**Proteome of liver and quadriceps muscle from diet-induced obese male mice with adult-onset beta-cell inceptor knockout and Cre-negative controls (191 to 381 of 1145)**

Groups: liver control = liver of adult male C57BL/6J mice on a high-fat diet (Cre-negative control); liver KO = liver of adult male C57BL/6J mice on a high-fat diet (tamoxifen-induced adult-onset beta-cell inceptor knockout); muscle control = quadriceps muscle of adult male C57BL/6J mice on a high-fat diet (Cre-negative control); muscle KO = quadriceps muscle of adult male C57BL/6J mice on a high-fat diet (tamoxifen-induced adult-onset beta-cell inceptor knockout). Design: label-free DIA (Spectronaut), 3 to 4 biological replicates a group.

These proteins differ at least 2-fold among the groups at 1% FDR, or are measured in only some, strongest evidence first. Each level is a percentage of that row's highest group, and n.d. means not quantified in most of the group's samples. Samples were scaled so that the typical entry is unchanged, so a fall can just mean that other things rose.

gene,protein,liver control,liver KO,muscle control,muscle KO
Svil,Supervillin,2,13,69,100
Ahnak,PDZ domain-containing protein,9,12,82,100
Glud1,"Glutamate dehydrogenase 1, mitochondrial",100,86,5,5
Ctsz,Cathepsin Z,100,86,9,15
Glul,Glutamine synthetase,91,100,4,4
Aldh7a1,Alpha-aminoadipic semialdehyde dehydrogenase,100,98,6,8
Them6,Protein THEM6,5,4,70,100
Sptb,"Isoform of P15508, Spectrin beta chain",10,17,85,100
Prxl2b,Prostamide/prostaglandin F synthase,6,6,100,87
Dag1,Dystroglycan 1,9,18,88,100
Bag3,BAG family molecular chaperone regulator 3,13,15,100,90
Ablim2,"Isoform of Q8BL65, Actin-binding LIM protein 2",4,4,76,100
Fmo1,Flavin-containing monooxygenase 1,62,100,11,8
Lactb2,Endoribonuclease LACTB2,97,100,15,13
Synm,Synemin,3,n.d.,90,100
Mlf2,Myeloid leukemia factor 2,2,2,67,100
Kyat3,Kynurenine--oxoglutarate transaminase 3,100,65,7,8
Smpd3,Sphingomyelin phosphodiesterase 3,n.d.,3,100,n.d.
Rida,2-iminobutanoate/2-iminopropanoate deaminase,43,100,2,2
Slc44a2,Choline transporter-like protein 2,8,6,74,100
Rtn4,Reticulon-4,4,4,58,100
Thbs4,Thrombospondin-4,n.d.,n.d.,4,100
Aldh9a1,4-trimethylaminobutyraldehyde dehydrogenase,97,100,4,2
Phospho1,Phosphoethanolamine/phosphocholine phosphatase,11,3,91,100
Msi2,RNA-binding protein Musashi homolog 2,13,17,100,96
Ankfy1,Rabankyrin-5,100,78,9,14
Dmgdh,"Dimethylglycine dehydrogenase, mitochondrial",100,71,17,2
Prkcd,Protein kinase C delta type,4,12,100,36
Hdhd3,Haloacid dehalogenase-like hydrolase domain-containing protein 3,100,69,5,5
Cyb5r1,NADH-cytochrome b5 reductase 1,5,12,83,100
Camk2g,Calcium/calmodulin-dependent protein kinase type II subunit gamma,4,3,100,82
Samd4a,Protein Smaug homolog 1,3,5,100,31
Ppp1r2,Protein phosphatase inhibitor 2,11,15,86,100
Hspb8,Heat shock protein beta-8,12,15,85,100
Adprh,ADP-ribosylhydrolase ARH1,13,11,100,82
Mfap2,Microfibrillar-associated protein 2,1,n.d.,21,100
Nt5c3a,Cytosolic 5'-nucleotidase 3A,14,16,100,97
Anxa11,Annexin A11,15,19,97,100
Abcc9,ATP-binding cassette sub-family C member 9,14,14,100,85
Comt,Catechol O-methyltransferase,100,85,11,10
Vdac3,Non-selective voltage-gated ion channel VDAC3,17,18,100,93
Rnf123,E3 ubiquitin-protein ligase RNF123,11,14,100,96
Ttc38,Tetratricopeptide repeat protein 38,85,100,10,9
Pdha1,"Pyruvate dehydrogenase E1 component subunit alpha, somatic form, mitochondrial",12,13,100,89
Prune1,Exopolyphosphatase PRUNE1,10,15,100,91
Isoc2a,Isochorismatase domain-containing protein 2A,100,86,10,11
Phpt1,14 kDa phosphohistidine phosphatase,7,6,45,100
Pdia3,Protein disulfide-isomerase A3,100,90,11,17
Mvk,Mevalonate kinase,100,92,17,6
Acss2,"Acetyl-coenzyme A synthetase, cytoplasmic",84,100,5,4
Cul5,Cullin-5,15,14,100,86
Ganab,Neutral alpha-glucosidase AB,100,85,5,13
Acot9,"Acyl-coenzyme A thioesterase 9, mitochondrial",13,14,100,80
Pex16,Peroxisomal membrane protein PEX16,43,100,10,5
Rnf40,"Isoform of Q3U319, E3 ubiquitin protein ligase",2,5,56,100
Ywhag,14-3-3 protein gamma,14,15,100,93
Vdac1,Non-selective voltage-gated ion channel VDAC1,16,13,90,100
Hprt1,Hypoxanthine-guanine phosphoribosyltransferase,86,100,4,6
Slc25a13,"Electrogenic aspartate/glutamate antiporter SLC25A13, mitochondrial",23,100,4,8
Ctnnb1,Catenin beta-1,100,99,16,15
Gapdh,Glyceraldehyde-3-phosphate dehydrogenase,13,15,99,100
Bpnt2,"Golgi-resident adenosine 3',5'-bisphosphate 3'-phosphatase",5,12,68,100
Col6a5,Collagen alpha-5(VI) chain,8,9,55,100
Mthfd1,"C-1-tetrahydrofolate synthase, cytoplasmic",100,96,14,19
Prkaa2,5'-AMP-activated protein kinase catalytic subunit alpha-2,16,8,84,100
Fv1,Friend virus susceptibility protein 1,33,2,100,85
Pcx,"Isoform of Q05920, Pyruvate carboxylase",77,100,12,11
Hint2,Adenosine 5'-monophosphoramidase HINT2,100,71,11,6
Ldha,L-lactate dehydrogenase A chain,16,15,84,100
Rcn2,Reticulocalbin-2,4,10,70,100
Mapkapk3,MAP kinase-activated protein kinase 3,9,5,100,79
Ktn1,"Isoform of Q61595, Rib_recp_KP_reg domain-containing protein",15,17,91,100
Prkra,Interferon-inducible double-stranded RNA-dependent protein kinase activator A,96,100,7,12
Pgm5,Phosphoglucomutase-like protein 5,n.d.,5,68,100
Pts,6-pyruvoyl tetrahydrobiopterin synthase,100,30,3,3
Fhod1,FH1/FH2 domain-containing protein 1,3,4,33,100
Pls1,Plastin-1,100,88,14,14
Nrap,Nebulin-related-anchoring protein,n.d.,7,100,96
Vmp1,Vacuole membrane protein 1,10,8,100,37
Park7,Parkinson disease protein 7 homolog,8,9,59,100
Crat,Carnitine O-acetyltransferase,14,18,98,100
Eno2,Gamma-enolase,15,9,100,66
Fkbp2,Peptidyl-prolyl cis-trans isomerase FKBP2,81,100,13,8
Dpm1,Dolichol-phosphate mannosyltransferase subunit 1,88,100,14,10
Selenbp1,Methanethiol oxidase,99,100,8,6
Slc25a12,"Electrogenic aspartate/glutamate antiporter SLC25A12, mitochondrial",8,7,54,100
Uqcc2,Ubiquinol-cytochrome c reductase complex assembly factor 2,19,12,81,100
Prkaca,cAMP-dependent protein kinase catalytic subunit alpha,14,8,99,100
Capzb,F-actin-capping protein subunit beta,14,14,75,100
Nek6,Serine/threonine-protein kinase Nek6,10,8,100,87
Man2b1,Lysosomal alpha-mannosidase,89,100,n.d.,7
Lap3,Cytosol aminopeptidase,100,90,17,19
Pgk1,Phosphoglycerate kinase 1,12,14,81,100
Nln,"Neurolysin, mitochondrial",84,100,19,14
Sec23b,Protein transport protein Sec23B,87,100,7,14
Srm,Spermidine synthase,100,76,6,n.d.
Kgd4,Alpha-ketoglutarate dehydrogenase component 4,11,14,100,65
Echdc1,Ethylmalonyl-CoA decarboxylase,46,100,12,13
Slc12a2,Solute carrier family 12 member 2,8,8,100,93
Atg14,Beclin 1-associated autophagy-related key regulator,8,10,33,100
Cpox,"Oxygen-dependent coproporphyrinogen-III oxidase, mitochondrial",81,100,8,10
Ndufaf5,"Arginine-hydroxylase NDUFAF5, mitochondrial",7,9,100,42
Rras2,Ras-related protein R-Ras2,6,15,n.d.,100
Tmem30a,Cell cycle control protein 50A,79,100,13,14
Col6a3,"Isoform of E9PWQ3, Collagen, type VI, alpha 3",13,12,91,100
Ptbp1,Polypyrimidine tract-binding protein 1,100,81,15,15
Rpl12,Large ribosomal subunit protein uL11,100,95,15,24
Arpc5,Actin-related protein 2/3 complex subunit 5,100,42,6,8
Lamb2,Laminin subunit beta-2,9,7,81,100
Atl2,Atlastin-2,18,22,100,94
Col6a6,Collagen alpha-6(VI) chain,6,7,93,100
Adh5,Alcohol dehydrogenase class-3,100,98,16,22
P4hb,Protein disulfide-isomerase,91,100,18,21
Entpd2,Ectonucleoside triphosphate diphosphohydrolase 2,7,8,100,65
Aldh4a1,"Delta-1-pyrroline-5-carboxylate dehydrogenase, mitochondrial",100,71,13,16
Acly,"Isoform of Q91V92, ATP-citrate synthase",79,100,8,7
Rmdn3,Regulator of microtubule dynamics protein 3,88,100,4,5
RtcA,RNA 3'-terminal phosphate cyclase,14,13,64,100
Rpia,Ribose-5-phosphate isomerase,7,14,100,65
Golt1b,Vesicle transport protein GOT1B,7,4,49,100
Carhsp1,Calcium-regulated heat stable protein 1,63,100,12,20
Tmem109,Voltage-gated monoatomic cation channel TMEM109,7,12,100,93
Mup3,"Isoform of P04939, Lipocln_cytosolic_FA-bd_dom domain-containing protein",78,100,n.d.,8
Map1lc3a,Microtubule-associated protein 1 light chain 3 alpha,n.d.,3,100,70
Tfeb,Transcription factor EB,11,24,100,77
Arhgap42,Rho GTPase-activating protein 42,11,9,100,66
Slc25a10,Mitochondrial dicarboxylate carrier,100,97,n.d.,3
2310061I04Rik,"Isoform of B8JJ69, RIKEN cDNA 2310061I04 gene",15,10,100,61
Gusb,Beta-glucuronidase,92,100,7,6
Ccs,Copper chaperone for superoxide dismutase,100,72,8,13
mt-Nd2,NADH-ubiquinone oxidoreductase chain 2,10,12,52,100
Nudt7,Peroxisomal coenzyme A diphosphatase NUDT7,100,74,7,n.d.
Triap1,TP53-regulated inhibitor of apoptosis 1,8,4,100,n.d.
Prkar1a,cAMP-dependent protein kinase type I-alpha regulatory subunit,20,20,94,100
Acta2,"Isoform of P62737, Actin, aortic smooth muscle",5,4,100,36
Ywhae,14-3-3 protein epsilon,21,20,75,100
Gulo,L-gulonolactone oxidase,100,91,4,n.d.
Nipsnap3b,Protein NipSnap homolog 3B,100,75,5,6
Stim1,Stromal interaction molecule 1,13,17,100,99
Cab39,Calcium-binding protein 39,19,20,93,100
Tnxb,Tenascin XB,9,17,67,100
Gstt1,Glutathione S-transferase theta-1,55,100,8,5
Csad,Cysteine sulfinic acid decarboxylase,100,49,3,n.d.
Cstf1,Cleavage stimulation factor subunit 1,100,64,n.d.,5
Fdps,Farnesyl pyrophosphate synthase,37,100,n.d.,7
Rigi,Antiviral innate immune response receptor RIG-I,92,100,16,10
Plgrkt,Plasminogen receptor (KT),7,4,37,100
Cd163,Scavenger receptor cysteine-rich type 1 protein M130,8,5,48,100
Epm2a,Laforin,10,4,38,100
Ephx2,Bifunctional epoxide hydrolase 2,100,80,14,7
Crip1,Cysteine-rich protein 1,27,9,100,70
Myh11,"Isoform of O08638, Myosin-11",13,15,90,100
Nsun6,tRNA (cytosine(72)-C(5))-methyltransferase NSUN6,8,7,n.d.,100
Pdhb,"Pyruvate dehydrogenase E1 component subunit beta, mitochondrial",20,20,97,100
Cavin2,Caveolae-associated protein 2,13,14,100,89
Ldhd,"Probable D-lactate dehydrogenase, mitochondrial",86,100,7,9
Psme1,Proteasome activator complex subunit 1,64,100,19,21
Map4,"Isoform of P27546, Microtubule-associated protein",16,13,100,85
Trim25,E3 ubiquitin/ISG15 ligase TRIM25,51,100,14,23
Tagln,Transgelin,12,11,100,45
Pafah1b3,Platelet-activating factor acetylhydrolase IB subunit alpha1,100,68,12,15
Mospd1,Motile sperm domain-containing protein 1,n.d.,8,100,93
Eppk1,Epiplakin,13,11,59,100
Lrp1,Prolow-density lipoprotein receptor-related protein 1,100,89,17,31
Tgtp2/Tgtp1,T-cell-specific guanine nucleotide triphosphate-binding protein 2,100,85,4,n.d.
Sos2,Son of sevenless homolog 2,8,5,100,48
Pycr3,Pyrroline-5-carboxylate reductase 3,100,66,13,6
Gm20441,"Gm20441 readthrough, Predicted gene 20441",100,45,4,5
Man1a1,"Mannosyl-oligosaccharide 1,2-alpha-mannosidase IA",44,100,8,5
Aco2,"Aconitate hydratase, mitochondrial",17,15,64,100
Sec31b,Protein transport protein Sec31B,10,14,100,80
Isca1,"Iron-sulfur cluster assembly 1 homolog, mitochondrial",11,19,100,84
Rps6ka3,Ribosomal protein S6 kinase alpha-3,16,15,100,83
Adck1,AarF domain-containing protein kinase 1,12,8,62,100
Rragd,Ras-related GTP-binding protein D,6,25,84,100
Papss1,Bifunctional 3'-phosphoadenosine 5'-phosphosulfate synthase 1,100,70,9,n.d.
Cstb,Cystatin-B,100,24,6,8
Fkbp3,Peptidyl-prolyl cis-trans isomerase FKBP3,17,19,71,100
Lama4,Laminin subunit alpha-4,12,16,100,87
Myo6,"Isoform of Q64331, Unconventional myosin-6",100,100,22,16
Scrn3,Secernin-3,20,19,63,100
Acss3,"Acyl-CoA synthetase short-chain family member 3, mitochondrial",52,100,10,7
Galt,Galactose-1-phosphate uridylyltransferase,100,80,12,15
Tmem161a,Transmembrane protein 161A,6,9,54,100
Sec31a,Protein transport protein Sec31A,100,92,19,25
Map2k4,Dual specificity mitogen-activated protein kinase kinase 4,10,7,89,100
Tkt,Transketolase,99,100,13,11
Ppcs,Phosphopantothenate--cysteine ligase,100,98,20,13
Nt5m,"5'(3')-deoxyribonucleotidase, mitochondrial",10,15,100,83
Tcea1,Transcription elongation factor A protein 1,11,6,100,n.d.
Ppp2r2a,Serine/threonine-protein phosphatase 2A 55 kDa regulatory subunit B alpha isoform,13,13,100,67